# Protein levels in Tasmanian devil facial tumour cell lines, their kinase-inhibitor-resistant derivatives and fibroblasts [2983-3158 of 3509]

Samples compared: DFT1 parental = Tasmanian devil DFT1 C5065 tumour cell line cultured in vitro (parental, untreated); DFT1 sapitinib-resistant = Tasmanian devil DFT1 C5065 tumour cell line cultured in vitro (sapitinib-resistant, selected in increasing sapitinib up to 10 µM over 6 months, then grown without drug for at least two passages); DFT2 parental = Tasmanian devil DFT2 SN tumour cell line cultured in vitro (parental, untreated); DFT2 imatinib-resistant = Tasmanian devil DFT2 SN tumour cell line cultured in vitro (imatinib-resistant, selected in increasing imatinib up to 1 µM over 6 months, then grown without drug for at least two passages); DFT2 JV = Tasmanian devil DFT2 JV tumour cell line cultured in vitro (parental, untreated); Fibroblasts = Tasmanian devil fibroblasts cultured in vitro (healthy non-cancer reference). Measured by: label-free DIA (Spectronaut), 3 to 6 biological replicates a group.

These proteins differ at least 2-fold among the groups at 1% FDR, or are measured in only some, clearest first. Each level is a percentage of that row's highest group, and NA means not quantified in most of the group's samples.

gene,name,DFT1 parental,DFT1 sapitinib-resistant,DFT2 parental,DFT2 imatinib-resistant,DFT2 JV,Fibroblasts
ZC3H18,C3H1-type domain-containing protein,73,64,100,81,82,46
ITGA2,Integrin subunit alpha 2,36,36,100,57,96,92
ZFP91,"ZFP91 zinc finger protein, atypical E3 ubiquitin ligase",100,81,42,51,55,44
CD47,Leukocyte surface antigen CD47,81,70,44,51,59,100
LOC100934456,AIG1-type G domain-containing protein,47,53,48,46,51,100
SLC9A3,Sodium/hydrogen exchanger,42,34,100,67,82,NA
HPDL,4-hydroxyphenylpyruvate dioxygenase,30,NA,NA,NA,NA,100
GTPBP6,GTP binding protein 6 (putative),85,71,81,87,100,43
NACC2,NACC family member 2,74,100,61,43,52,71
LRRC20,Leucine rich repeat containing 20,56,47,67,82,74,100
BLOC1S2,Biogenesis of lysosomal organelles complex 1 subunit 2,91,100,69,37,73,74
DCXR,Dicarbonyl and L-xylulose reductase,100,99,58,45,54,74
LTBR,Lymphotoxin beta receptor,41,39,41,71,45,100
CNEP1R1,Nuclear envelope phosphatase-regulatory subunit 1,41,35,44,40,58,100
STX8,Syntaxin 8,85,100,80,70,95,46
CALR,Calreticulin,51,52,53,50,55,100
TOM1,Target of myb1 membrane trafficking protein,50,61,100,89,89,56
DAP,Death associated protein,100,62,27,32,61,64
ARL8A,ADP ribosylation factor like GTPase 8A,66,87,69,49,75,100
RBM27,RNA binding motif protein 27,100,89,57,64,48,55
TMTC4,dolichyl-phosphate-mannose--protein mannosyltransferase,62,47,86,100,82,59
RBP1,Retinol binding protein 1,66,89,85,52,100,40
ERCC8,"ERCC excision repair 8, CSA ubiquitin ligase complex subunit",100,68,40,38,57,53
MIF,Macrophage migration inhibitory factor,44,42,79,96,60,100
BTAF1,B-TFIID TATA-box binding protein associated factor 1,97,100,50,67,49,62
ANKRD50,Ankyrin repeat domain containing 50,73,50,54,32,100,86
KXD1,KxDL motif-containing protein 1,91,100,70,36,87,68
SMARCC2,"SWI/SNF related, matrix associated, actin dependent regulator of chromatin subfamily c member 2",89,90,88,100,87,49
PUS10,tRNA pseudouridine(55) synthase,52,52,67,100,58,42
KSR1,non-specific serine/threonine protein kinase,50,46,71,40,100,90
ARPC3,Actin-related protein 2/3 complex subunit 3,39,43,58,33,64,100
ZBTB1,Zinc finger and BTB domain containing 1,57,64,100,82,80,36
AMACR,Alpha-methylacyl-CoA racemase,58,49,89,100,83,62
RHBDF1,Inactive rhomboid protein,46,47,79,59,100,84
CSAD,Cysteine sulfinic acid decarboxylase,100,81,54,51,56,40
TNRC6B,Trinucleotide repeat containing adaptor 6B,78,84,87,100,69,49
TMEM9B,TMEM9 domain family member B,45,47,46,29,100,64
ZNF622,Zinc finger protein 622,60,50,65,76,52,100
ASF1B,Anti-silencing function 1B histone chaperone,43,41,82,100,67,51
AKT3,non-specific serine/threonine protein kinase,62,69,100,90,97,46
KCNMA1,Calcium-activated potassium channel subunit alpha-1,NA,33,NA,NA,NA,100
USP25,Ubiquitin specific peptidase 25,48,60,74,85,77,100
LOC116419208,Solute carrier family 11 member 1,88,100,51,64,49,57
MAPKAP1,Target of rapamycin complex 2 subunit MAPKAP1,97,82,65,45,64,100
LOC100920658,CCDC144C-like coiled-coil domain-containing protein,24,NA,100,NA,NA,NA
TMEM167B,Protein kish,75,94,47,35,50,100
MRPL18,Mitochondrial ribosomal protein L18,48,50,100,96,80,55
SCYL3,SCY1 like pseudokinase 3,48,51,40,54,49,100
ATP6V0D2,V-type proton ATPase subunit,65,100,52,50,61,87
TSSC4,U5 small nuclear ribonucleoprotein TSSC4,71,72,100,33,88,79
C1orf198,Chromosome 1 open reading frame 198,48,39,80,42,37,100
POLE,DNA polymerase epsilon catalytic subunit,58,52,100,80,97,46
LOC100921232,Dpy-19 like 2,87,33,90,74,100,90
LOXL2,Lysyl oxidase homolog,NA,36,90,100,89,59
RAP2C,Ras-related protein Rap-2,91,100,46,48,54,81
LOC100933131,Baculoviral IAP repeat containing 2,47,48,88,100,87,99
CASKIN2,CASK interacting protein 2,100,78,82,96,77,48
PIK3R3,Phosphoinositide-3-kinase regulatory subunit 3,71,40,34,48,50,100
UBN2,Ubinuclein 2,92,75,100,98,78,41
EMP1,Epithelial membrane protein 1,44,47,72,35,100,54
KDM5B,[histone H3]-trimethyl-L-lysine(4) demethylase,65,57,49,66,59,100
COL9A1,Collagen type IX alpha 1 chain,NA,NA,30,15,100,NA
SLITRK6,LRRCT domain-containing protein,NA,NA,100,86,49,NA
EIF4E2,Eukaryotic translation initiation factor 4E family member 2,28,52,62,71,74,100
BCR,DH domain-containing protein,NA,32,98,70,100,47
RIOK1,Serine/threonine-protein kinase RIO1,47,57,73,100,78,73
ABHD12,"Abhydrolase domain containing 12, lysophospholipase",50,55,77,53,79,100
SFXN2,Sidoreflexin,98,100,50,67,60,56
MOB3A,MOB kinase activator 3A,60,56,45,59,57,100
DOCK4,Dedicator of cytokinesis 4,100,95,44,55,48,54
DENND5A,DENN domain containing 5A,53,45,100,73,81,69
APEX2,DNA-(apurinic or apyrimidinic site) endonuclease,36,59,69,100,73,NA
ALDH18A1,Delta-1-pyrroline-5-carboxylate synthase,100,75,51,77,55,44
KCTD21,Potassium channel tetramerization domain containing 21,83,82,43,40,46,100
DHX35,RNA helicase,100,86,49,63,57,49
DCAF15,DDB1 and CUL4 associated factor 15,67,58,53,40,99,100
CCNT1,Cyclin-T1,94,89,74,100,83,49
PSAT1,Phosphoserine aminotransferase,47,40,57,100,100,67
LOC100927648,MCP methyltransferase CheR-type SAM-binding domain-containing protein,40,85,72,100,70,53
IFT81,IFT81 calponin homology domain-containing protein,80,88,84,74,100,48
TBL2,Transducin beta like 2,41,52,51,54,58,100
METTL7A,Methyltransferase like 7A,100,83,70,51,69,43
A0A7N4PW48,Protein kinase domain-containing protein,98,100,NA,30,65,63
USP33,ubiquitinyl hydrolase 1,52,59,73,100,87,37
LOC111719270,Cytochrome c oxidase subunit,36,33,60,35,100,73
RAD51,DNA repair protein RAD51 homolog,41,48,95,93,100,56
SIRT1,Sirtuin 1,100,97,45,83,38,55
ARHGAP12,Rho GTPase activating protein 12,81,84,100,91,81,49
TARS3,threonine--tRNA ligase,37,45,NA,NA,NA,100
NDUFB1,NADH dehydrogenase [ubiquinone] 1 beta subcomplex subunit 1,72,100,74,32,75,68
ATAD2,ATPase family AAA domain containing 2,53,48,93,100,95,41
CDIPT,CDP-diacylglycerol--inositol 3-phosphatidyltransferase,43,50,64,50,59,100
RNLS,"Renalase, FAD dependent amine oxidase",90,100,85,40,56,45
G3W738,Uncharacterized protein,100,75,62,59,84,31
SARNP,SAP domain containing ribonucleoprotein,100,71,69,70,59,47
PKM,Pyruvate kinase,53,52,43,51,58,100
NCAPH,Condensin complex subunit 2,46,55,92,100,81,71
G3VH36,Plus3 domain-containing protein,100,96,38,44,32,33
FADS1,Fatty acid desaturase 1,39,56,65,43,46,100
FDX1,Ferredoxin 1,100,84,48,56,54,55
SNX18,Sorting nexin 18,39,46,96,69,100,68
DDX18,ATP-dependent RNA helicase,100,66,60,77,54,44
SDF4,45 kDa calcium-binding protein,90,100,76,73,66,35
CDK13,Cyclin dependent kinase 13,66,93,100,76,88,49
BMPR1A,receptor protein serine/threonine kinase,33,33,36,100,32,32
PLEKHA3,Pleckstrin homology domain containing A3,67,76,36,37,30,100
TUSC2,"Tumor suppressor 2, mitochondrial calcium regulator",49,49,68,99,93,100
ATXN10,Ataxin-10,80,100,56,71,54,46
AKT1S1,AKT1 substrate 1,71,88,100,92,77,50
OTUB2,ubiquitinyl hydrolase 1,45,63,81,100,85,71
TTI2,TELO2 interacting protein 2,44,72,100,99,93,66
CHCHD5,IMS import disulfide relay-system CHCH-CHCH-like Cx9C domain-containing protein,88,100,69,46,62,49
DUSP9,Dual specificity protein phosphatase,49,100,NA,NA,NA,NA
POLA1,DNA polymerase,55,61,100,95,95,39
SNAPIN,SNARE-associated protein Snapin,82,97,57,39,100,70
THYN1,Thymocyte nuclear protein 1,100,75,88,68,78,45
SIPA1L1,Signal induced proliferation associated 1 like 1,48,43,74,78,77,100
GPAT4,Glycerol-3-phosphate acyltransferase 4,46,44,55,55,49,100
ZNF316,Zinc finger protein 316,100,89,89,93,81,48
LRWD1,Leucine-rich repeat and WD repeat-containing protein 1,64,59,78,100,82,48
PLEKHA5,Pleckstrin homology domain containing A5,NA,43,100,98,87,65
PLXNB2,Plexin B2,35,36,44,35,59,100
CGNL1,Cingulin like 1,48,36,NA,100,37,85
CD109,CD109 molecule,34,44,50,100,91,51
WDR70,WD repeat domain 70,100,83,68,79,70,50
RETREG2,Reticulophagy regulator family member 2,100,98,42,47,68,74
LRP10,LDL receptor related protein 10,31,47,40,80,NA,100
RAP1A,small monomeric GTPase,49,50,100,65,76,43
SLC6A8,Transporter,NA,42,98,100,32,NA
PMS1,"PMS1 homolog 1, mismatch repair system component",80,49,74,100,75,NA
CD63,Tetraspanin,100,90,35,37,31,54
MIX23,Protein MIX23,100,83,52,30,53,60
XRCC4,X-ray repair cross complementing 4,95,100,68,52,52,43
TBC1D10B,Rab-GAP TBC domain-containing protein,50,57,89,67,73,100
CD9,Tetraspanin,100,99,69,59,99,44
FKBP5,peptidylprolyl isomerase,76,69,100,88,48,52
POU2F1,POU domain protein,100,85,65,49,69,46
USP48,Ubiquitin carboxyl-terminal hydrolase 48,80,83,100,86,75,50
HMGB2,High mobility group box 2,57,46,72,100,90,59
GPR108,G protein-coupled receptor 108,74,77,43,65,51,100
CMTR2,Cap-specific mRNA (nucleoside-2'-O-)-methyltransferase 2,100,93,56,42,71,61
PIAS1,Protein inhibitor of activated STAT 1,86,69,48,43,51,100
CYRIB,CYFIP related Rac1 interactor B,61,57,100,64,81,47
GEMIN2,Gem-associated protein 2,53,65,81,100,87,50
REXO4,RNA exonuclease 4,61,44,72,100,53,54
ZNF384,Zinc finger protein 384,53,47,90,100,78,51
GATC,"Glutamyl-tRNA(Gln) amidotransferase subunit C, mitochondrial",95,100,69,60,73,43
NF1,Neurofibromin 1,71,48,86,77,100,78
SPNS1,Sphingolipid transporter 1 (putative),70,100,75,75,91,42
ZDHHC17,Palmitoyltransferase,76,100,55,64,69,49
MICALL2,MICAL like 2,64,46,68,63,64,100
ENSA,Endosulfine alpha,100,94,65,32,78,76
ZBTB33,Zinc finger and BTB domain containing 33,80,100,33,34,49,52
SYNJ1,phosphoinositide 5-phosphatase,47,56,70,49,69,100
AGA,Aspartylglucosaminidase,90,99,52,49,100,47
S100A10,Protein S100-A10,100,83,100,37,80,75
EIF2AK4,non-specific serine/threonine protein kinase,57,47,99,100,91,97
ECHDC1,Ethylmalonyl-CoA decarboxylase 1,100,89,66,76,74,45
RBM34,RNA binding motif protein 34,100,75,65,98,59,46
ARL2BP,ADP-ribosylation factor-like protein 2-binding protein,100,86,86,79,84,47
RBMX2,RRM domain-containing protein,100,62,36,31,36,32
PDP2,Pyruvate dehydrogenase phosphatase catalytic subunit 2,84,100,51,62,47,NA
HSP90B1,Heat shock protein 90 beta family member 1,58,62,49,59,70,100
ABITRAM,Protein Abitram,51,59,67,100,77,46
SQSTM1,Sequestosome 1,99,87,52,100,46,55
LOC100916475,NF-kappa-B-activating protein C-terminal domain-containing protein,100,80,51,47,47,46
DNAL1,Acyl-CoA thioester hydrolase/bile acid-CoA amino acid N-acetyltransferase domain-containing protein,100,83,44,71,52,43
DYNLT3,Dynein light chain Tctex-type 3,44,69,100,68,68,96
TMEM231,Transmembrane protein 231,100,65,38,41,48,69
KIF20B,Kinesin family member 20B,54,54,78,100,91,45
SERINC3,Serine incorporator 3,56,47,36,66,50,100
USP45,Ubiquitin carboxyl-terminal hydrolase,100,92,49,73,59,74
MMADHC,Metabolism of cobalamin associated D,69,100,39,60,49,79
NTM,Neurotrimin,NA,NA,83,100,70,NA
CFTR,Cystic fibrosis transmembrane conductance regulator,100,85,NA,NA,33,60
PITPNM2,Phosphatidylinositol transfer protein membrane associated 2,54,44,96,49,94,100